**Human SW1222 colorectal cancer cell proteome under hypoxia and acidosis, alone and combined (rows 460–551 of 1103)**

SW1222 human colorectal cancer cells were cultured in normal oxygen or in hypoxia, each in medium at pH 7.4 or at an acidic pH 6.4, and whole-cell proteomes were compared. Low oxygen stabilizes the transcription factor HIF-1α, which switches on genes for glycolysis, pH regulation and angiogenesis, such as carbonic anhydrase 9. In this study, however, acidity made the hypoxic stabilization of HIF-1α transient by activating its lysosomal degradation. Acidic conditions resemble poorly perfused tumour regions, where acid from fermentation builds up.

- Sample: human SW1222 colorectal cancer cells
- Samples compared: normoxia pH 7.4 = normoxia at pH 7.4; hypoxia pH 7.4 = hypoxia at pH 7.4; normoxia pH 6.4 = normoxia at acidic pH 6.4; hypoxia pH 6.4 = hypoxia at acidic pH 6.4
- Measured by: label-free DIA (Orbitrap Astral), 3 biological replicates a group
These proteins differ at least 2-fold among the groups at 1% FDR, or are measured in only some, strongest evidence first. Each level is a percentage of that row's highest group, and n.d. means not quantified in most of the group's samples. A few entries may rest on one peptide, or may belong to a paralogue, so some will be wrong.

- F10 Coagulation factor X — normoxia pH 7.4 = 27, hypoxia pH 7.4 = 51, normoxia pH 6.4 = 37, hypoxia pH 6.4 = 100
- KLK10 Kallikrein-10 — normoxia pH 7.4 = 40, hypoxia pH 7.4 = 36, normoxia pH 6.4 = 42, hypoxia pH 6.4 = 100
- CLNS1A Methylosome subunit pICln — normoxia pH 7.4 = 100, hypoxia pH 7.4 = 43, normoxia pH 6.4 = 87, hypoxia pH 6.4 = 26
- ADAM15 Disintegrin and metalloproteinase domain-containing protein 15 — normoxia pH 7.4 = 100, hypoxia pH 7.4 = 57, normoxia pH 6.4 = 47, hypoxia pH 6.4 = 27
- POLE3 DNA polymerase epsilon subunit 3 — normoxia pH 7.4 = 100, hypoxia pH 7.4 = 41, normoxia pH 6.4 = 84, hypoxia pH 6.4 = 29
- FBXO28 F-box only protein 28 — normoxia pH 7.4 = 100, hypoxia pH 7.4 = 67, normoxia pH 6.4 = 75, hypoxia pH 6.4 = 36
- SERPINE2 Glia-derived nexin — normoxia pH 7.4 = 29, hypoxia pH 7.4 = 33, normoxia pH 6.4 = 44, hypoxia pH 6.4 = 100
- BCL11A BCL11 transcription factor A — normoxia pH 7.4 = 100, hypoxia pH 7.4 = 59, normoxia pH 6.4 = 77, hypoxia pH 6.4 = 24
- ZNF689 Zinc finger protein 689 — normoxia pH 7.4 = 100, hypoxia pH 7.4 = 48, normoxia pH 6.4 = 51, hypoxia pH 6.4 = 22
- ACD Adrenocortical dysplasia protein homolog — normoxia pH 7.4 = 100, hypoxia pH 7.4 = 43, normoxia pH 6.4 = 94, hypoxia pH 6.4 = 29
- EFEMP1 EGF-containing fibulin-like extracellular matrix protein 1 — normoxia pH 7.4 = 27, hypoxia pH 7.4 = 56, normoxia pH 6.4 = 48, hypoxia pH 6.4 = 100
- CDC6 Cell division control protein 6 homolog — normoxia pH 7.4 = 100, hypoxia pH 7.4 = 77, normoxia pH 6.4 = 93, hypoxia pH 6.4 = 40
- FIRRM FIGNL1-interacting regulator of recombination and mitosis — normoxia pH 7.4 = 100, hypoxia pH 7.4 = 61, normoxia pH 6.4 = 87, hypoxia pH 6.4 = 32
- TSKU Tsukushi — normoxia pH 7.4 = 45, hypoxia pH 7.4 = 34, normoxia pH 6.4 = 38, hypoxia pH 6.4 = 100
- S100A16 Protein S100-A16 — normoxia pH 7.4 = 31, hypoxia pH 7.4 = 48, normoxia pH 6.4 = 44, hypoxia pH 6.4 = 100
- CTNNAL1 Alpha-catulin — normoxia pH 7.4 = 100, hypoxia pH 7.4 = 58, normoxia pH 6.4 = 85, hypoxia pH 6.4 = 33
- CWC25 Pre-mRNA-splicing factor CWC25 homolog — normoxia pH 7.4 = 100, hypoxia pH 7.4 = 35, normoxia pH 6.4 = 61, hypoxia pH 6.4 = 22
- USP13 Ubiquitin carboxyl-terminal hydrolase 13 — normoxia pH 7.4 = 100, hypoxia pH 7.4 = 74, normoxia pH 6.4 = 82, hypoxia pH 6.4 = 41
- AURKA Aurora kinase A — normoxia pH 7.4 = 100, hypoxia pH 7.4 = 65, normoxia pH 6.4 = 91, hypoxia pH 6.4 = 39
- HK2 Hexokinase-2 — normoxia pH 7.4 = 40, hypoxia pH 7.4 = 94, normoxia pH 6.4 = 32, hypoxia pH 6.4 = 100
- GRSF1 G-rich sequence factor 1 — normoxia pH 7.4 = 100, hypoxia pH 7.4 = 49, normoxia pH 6.4 = 73, hypoxia pH 6.4 = 31
- PKMYT1 Membrane-associated tyrosine- and threonine-specific cdc2-inhibitory kinase — normoxia pH 7.4 = 90, hypoxia pH 7.4 = 52, normoxia pH 6.4 = 100, hypoxia pH 6.4 = 35
- WIPI1 WD repeat domain phosphoinositide-interacting protein 1 — normoxia pH 7.4 = n.d., hypoxia pH 7.4 = 26, normoxia pH 6.4 = 42, hypoxia pH 6.4 = 100
- HS6ST2 Heparan-sulfate 6-O-sulfotransferase 2 — normoxia pH 7.4 = 100, hypoxia pH 7.4 = 73, normoxia pH 6.4 = 57, hypoxia pH 6.4 = 34
- ZBED3 Zinc finger BED domain-containing protein 3 — normoxia pH 7.4 = 100, hypoxia pH 7.4 = 72, normoxia pH 6.4 = 66, hypoxia pH 6.4 = 27
- SMPD3 Sphingomyelin phosphodiesterase 3 — normoxia pH 7.4 = 42, hypoxia pH 7.4 = 89, normoxia pH 6.4 = 38, hypoxia pH 6.4 = 100
- RBM4B RNA-binding protein 4B — normoxia pH 7.4 = 100, hypoxia pH 7.4 = 63, normoxia pH 6.4 = 82, hypoxia pH 6.4 = 30
- AMMECR1 Nuclear protein AMMECR1 — normoxia pH 7.4 = 100, hypoxia pH 7.4 = 53, normoxia pH 6.4 = 53, hypoxia pH 6.4 = 32
- BORA Protein aurora borealis — normoxia pH 7.4 = 100, hypoxia pH 7.4 = 73, normoxia pH 6.4 = 60, hypoxia pH 6.4 = 25
- C3 Complement C3 — normoxia pH 7.4 = 29, hypoxia pH 7.4 = 73, normoxia pH 6.4 = 35, hypoxia pH 6.4 = 100
- RPUSD4 Pseudouridylate synthase RPUSD4, mitochondrial — normoxia pH 7.4 = 100, hypoxia pH 7.4 = 49, normoxia pH 6.4 = 96, hypoxia pH 6.4 = 36
- MT-CO3 Cytochrome c oxidase subunit 3 — normoxia pH 7.4 = 30, hypoxia pH 7.4 = 57, normoxia pH 6.4 = 42, hypoxia pH 6.4 = 100
- MAT2A S-adenosylmethionine synthase isoform type-2 — normoxia pH 7.4 = 100, hypoxia pH 7.4 = 68, normoxia pH 6.4 = 62, hypoxia pH 6.4 = 41
- SHQ1 Protein SHQ1 homolog — normoxia pH 7.4 = 100, hypoxia pH 7.4 = 63, normoxia pH 6.4 = 95, hypoxia pH 6.4 = 32
- TCF12 Transcription factor 12 — normoxia pH 7.4 = 85, hypoxia pH 7.4 = 57, normoxia pH 6.4 = 100, hypoxia pH 6.4 = 29
- TPX2 Targeting protein for Xklp2 — normoxia pH 7.4 = 100, hypoxia pH 7.4 = 72, normoxia pH 6.4 = 98, hypoxia pH 6.4 = 29
- PROX1 Prospero homeobox protein 1 — normoxia pH 7.4 = 96, hypoxia pH 7.4 = 99, normoxia pH 6.4 = 100, hypoxia pH 6.4 = 30
- ARL6IP5 PRA1 family protein 3 — normoxia pH 7.4 = 35, hypoxia pH 7.4 = 66, normoxia pH 6.4 = 66, hypoxia pH 6.4 = 100
- MRPL14 Large ribosomal subunit protein uL14m — normoxia pH 7.4 = 100, hypoxia pH 7.4 = 27, normoxia pH 6.4 = 53, hypoxia pH 6.4 = 28
- COPZ1 Coatomer subunit zeta-1 — normoxia pH 7.4 = 35, hypoxia pH 7.4 = 76, normoxia pH 6.4 = 68, hypoxia pH 6.4 = 100
- ATF6 Cyclic AMP-dependent transcription factor ATF-6 alpha — normoxia pH 7.4 = 100, hypoxia pH 7.4 = 63, normoxia pH 6.4 = 68, hypoxia pH 6.4 = 35
- CYP4F12 Cytochrome P450 4F12 — normoxia pH 7.4 = 35, hypoxia pH 7.4 = 66, normoxia pH 6.4 = 55, hypoxia pH 6.4 = 100
- MTR Methionine synthase — normoxia pH 7.4 = 69, hypoxia pH 7.4 = 100, normoxia pH 6.4 = 54, hypoxia pH 6.4 = 38
- FERMT3 Fermitin family homolog 3 — normoxia pH 7.4 = 33, hypoxia pH 7.4 = 53, normoxia pH 6.4 = 26, hypoxia pH 6.4 = 100
- RNF169 E3 ubiquitin-protein ligase RNF169 — normoxia pH 7.4 = 100, hypoxia pH 7.4 = 57, normoxia pH 6.4 = 94, hypoxia pH 6.4 = 24
- LIG1 DNA ligase 1 — normoxia pH 7.4 = 100, hypoxia pH 7.4 = 73, normoxia pH 6.4 = 71, hypoxia pH 6.4 = 41
- TRAM1 Translocating chain-associated membrane protein 1 — normoxia pH 7.4 = 39, hypoxia pH 7.4 = 63, normoxia pH 6.4 = 53, hypoxia pH 6.4 = 100
- GPAT3 Glycerol-3-phosphate acyltransferase 3 — normoxia pH 7.4 = 33, hypoxia pH 7.4 = 33, normoxia pH 6.4 = 28, hypoxia pH 6.4 = 100
- DUT Deoxyuridine 5'-triphosphate nucleotidohydrolase, mitochondrial — normoxia pH 7.4 = 100, hypoxia pH 7.4 = 63, normoxia pH 6.4 = 83, hypoxia pH 6.4 = 31
- H1-10 Histone H1.10 — normoxia pH 7.4 = 42, hypoxia pH 7.4 = 55, normoxia pH 6.4 = 38, hypoxia pH 6.4 = 100
- DHRS3 Short-chain dehydrogenase/reductase 3 — normoxia pH 7.4 = 27, hypoxia pH 7.4 = 54, normoxia pH 6.4 = 34, hypoxia pH 6.4 = 100
- ATF6B Cyclic AMP-dependent transcription factor ATF-6 beta — normoxia pH 7.4 = 100, hypoxia pH 7.4 = 56, normoxia pH 6.4 = 95, hypoxia pH 6.4 = 27
- MT-ND4 NADH-ubiquinone oxidoreductase chain 4 — normoxia pH 7.4 = 33, hypoxia pH 7.4 = 100, normoxia pH 6.4 = 83, hypoxia pH 6.4 = 98
- PTRH1 Peptidyl-tRNA hydrolase — normoxia pH 7.4 = 100, hypoxia pH 7.4 = 40, normoxia pH 6.4 = 69, hypoxia pH 6.4 = 37
- ZC3H3 Zinc finger CCCH domain-containing protein 3 — normoxia pH 7.4 = 100, hypoxia pH 7.4 = 41, normoxia pH 6.4 = 58, hypoxia pH 6.4 = 28
- NPC1 NPC intracellular cholesterol transporter 1 — normoxia pH 7.4 = 37, hypoxia pH 7.4 = 50, normoxia pH 6.4 = 38, hypoxia pH 6.4 = 100
- CDCA8 Borealin — normoxia pH 7.4 = 100, hypoxia pH 7.4 = 73, normoxia pH 6.4 = 69, hypoxia pH 6.4 = 35
- CLSTN1 Calsyntenin-1 — normoxia pH 7.4 = 38, hypoxia pH 7.4 = 46, normoxia pH 6.4 = 46, hypoxia pH 6.4 = 100
- GRAMD4 GRAM domain-containing protein 4 — normoxia pH 7.4 = 34, hypoxia pH 7.4 = 65, normoxia pH 6.4 = 48, hypoxia pH 6.4 = 100
- ZNF296 Zinc finger protein 296 — normoxia pH 7.4 = 100, hypoxia pH 7.4 = 29, normoxia pH 6.4 = 65, hypoxia pH 6.4 = n.d.
- MRM2 rRNA methyltransferase 2, mitochondrial — normoxia pH 7.4 = 100, hypoxia pH 7.4 = 37, normoxia pH 6.4 = 75, hypoxia pH 6.4 = 40
- EPB41L1 Band 4.1-like protein 1 — normoxia pH 7.4 = 33, hypoxia pH 7.4 = 72, normoxia pH 6.4 = 44, hypoxia pH 6.4 = 100
- CYB5B Cytochrome b5 type B — normoxia pH 7.4 = 34, hypoxia pH 7.4 = 59, normoxia pH 6.4 = 67, hypoxia pH 6.4 = 100
- CRIPT Cysteine-rich PDZ-binding protein — normoxia pH 7.4 = 68, hypoxia pH 7.4 = 69, normoxia pH 6.4 = 100, hypoxia pH 6.4 = 27
- RCAN1 Calcipressin-1 — normoxia pH 7.4 = 100, hypoxia pH 7.4 = 27, normoxia pH 6.4 = 66, hypoxia pH 6.4 = n.d.
- ASH1L Histone-lysine N-methyltransferase ASH1L — normoxia pH 7.4 = 92, hypoxia pH 7.4 = 70, normoxia pH 6.4 = 100, hypoxia pH 6.4 = 37
- BPNT2 Golgi-resident adenosine 3',5'-bisphosphate 3'-phosphatase — normoxia pH 7.4 = 32, hypoxia pH 7.4 = 80, normoxia pH 6.4 = 71, hypoxia pH 6.4 = 100
- NES Nestin — normoxia pH 7.4 = 80, hypoxia pH 7.4 = 72, normoxia pH 6.4 = 100, hypoxia pH 6.4 = 33
- NOB1 RNA-binding protein NOB1 — normoxia pH 7.4 = 100, hypoxia pH 7.4 = 50, normoxia pH 6.4 = 58, hypoxia pH 6.4 = 34
- CDC25C M-phase inducer phosphatase 3 — normoxia pH 7.4 = 67, hypoxia pH 7.4 = 100, normoxia pH 6.4 = 92, hypoxia pH 6.4 = 36
- STARD4 StAR-related lipid transfer protein 4 — normoxia pH 7.4 = 29, hypoxia pH 7.4 = 42, normoxia pH 6.4 = 37, hypoxia pH 6.4 = 100
- KDELR3 ER lumen protein-retaining receptor 3 — normoxia pH 7.4 = n.d., hypoxia pH 7.4 = 46, normoxia pH 6.4 = 33, hypoxia pH 6.4 = 100
- ZNF770 Zinc finger protein 770 — normoxia pH 7.4 = 97, hypoxia pH 7.4 = 100, normoxia pH 6.4 = 65, hypoxia pH 6.4 = 36
- SQSTM1 Sequestosome-1 — normoxia pH 7.4 = 100, hypoxia pH 7.4 = 46, normoxia pH 6.4 = 70, hypoxia pH 6.4 = 33
- L1TD1 LINE-1 type transposase domain-containing protein 1 — normoxia pH 7.4 = 78, hypoxia pH 7.4 = 93, normoxia pH 6.4 = 100, hypoxia pH 6.4 = 36
- AGPAT2 1-acyl-sn-glycerol-3-phosphate acyltransferase beta — normoxia pH 7.4 = 36, hypoxia pH 7.4 = 55, normoxia pH 6.4 = 39, hypoxia pH 6.4 = 100
- RECQL4 ATP-dependent DNA helicase Q4 — normoxia pH 7.4 = 100, hypoxia pH 7.4 = 62, normoxia pH 6.4 = 100, hypoxia pH 6.4 = 31
- FLVCR1 Choline/ethanolamine transporter FLVCR1 — normoxia pH 7.4 = 100, hypoxia pH 7.4 = 54, normoxia pH 6.4 = 79, hypoxia pH 6.4 = 30
- NSD2 Histone-lysine N-methyltransferase NSD2 — normoxia pH 7.4 = 100, hypoxia pH 7.4 = 69, normoxia pH 6.4 = 97, hypoxia pH 6.4 = 37
- RBM38/RBM24 RNA-binding protein 38 — normoxia pH 7.4 = 100, hypoxia pH 7.4 = 53, normoxia pH 6.4 = 64, hypoxia pH 6.4 = 28
- MGMT Methylated-DNA--protein-cysteine methyltransferase — normoxia pH 7.4 = 100, hypoxia pH 7.4 = 89, normoxia pH 6.4 = 82, hypoxia pH 6.4 = 33
- PCLAF PCNA-associated factor — normoxia pH 7.4 = 100, hypoxia pH 7.4 = 38, normoxia pH 6.4 = 55, hypoxia pH 6.4 = n.d.
- MFGE8 Lactadherin — normoxia pH 7.4 = 33, hypoxia pH 7.4 = 44, normoxia pH 6.4 = 30, hypoxia pH 6.4 = 100
- ANO6 Anoctamin-6 — normoxia pH 7.4 = 33, hypoxia pH 7.4 = 63, normoxia pH 6.4 = 43, hypoxia pH 6.4 = 100
- SLC38A5 Sodium-coupled neutral amino acid transporter 5 — normoxia pH 7.4 = 68, hypoxia pH 7.4 = 100, normoxia pH 6.4 = 93, hypoxia pH 6.4 = 31
- VDR Vitamin D3 receptor — normoxia pH 7.4 = 94, hypoxia pH 7.4 = 67, normoxia pH 6.4 = 100, hypoxia pH 6.4 = 43
- CSDE1 Cold shock domain-containing protein E1 — normoxia pH 7.4 = 100, hypoxia pH 7.4 = 47, normoxia pH 6.4 = 65, hypoxia pH 6.4 = 38
- DDX5 Probable ATP-dependent RNA helicase DDX5 — normoxia pH 7.4 = 100, hypoxia pH 7.4 = 76, normoxia pH 6.4 = 95, hypoxia pH 6.4 = 44
- EGLN1 Egl nine homolog 1 — normoxia pH 7.4 = 44, hypoxia pH 7.4 = 100, normoxia pH 6.4 = 49, hypoxia pH 6.4 = 93
- RRM2 Ribonucleoside-diphosphate reductase subunit M2 — normoxia pH 7.4 = 74, hypoxia pH 7.4 = 100, normoxia pH 6.4 = 84, hypoxia pH 6.4 = 35
- NT5E 5'-nucleotidase — normoxia pH 7.4 = 41, hypoxia pH 7.4 = 52, normoxia pH 6.4 = 48, hypoxia pH 6.4 = 100
- CENPQ Centromere protein Q — normoxia pH 7.4 = 100, hypoxia pH 7.4 = 44, normoxia pH 6.4 = 74, hypoxia pH 6.4 = 29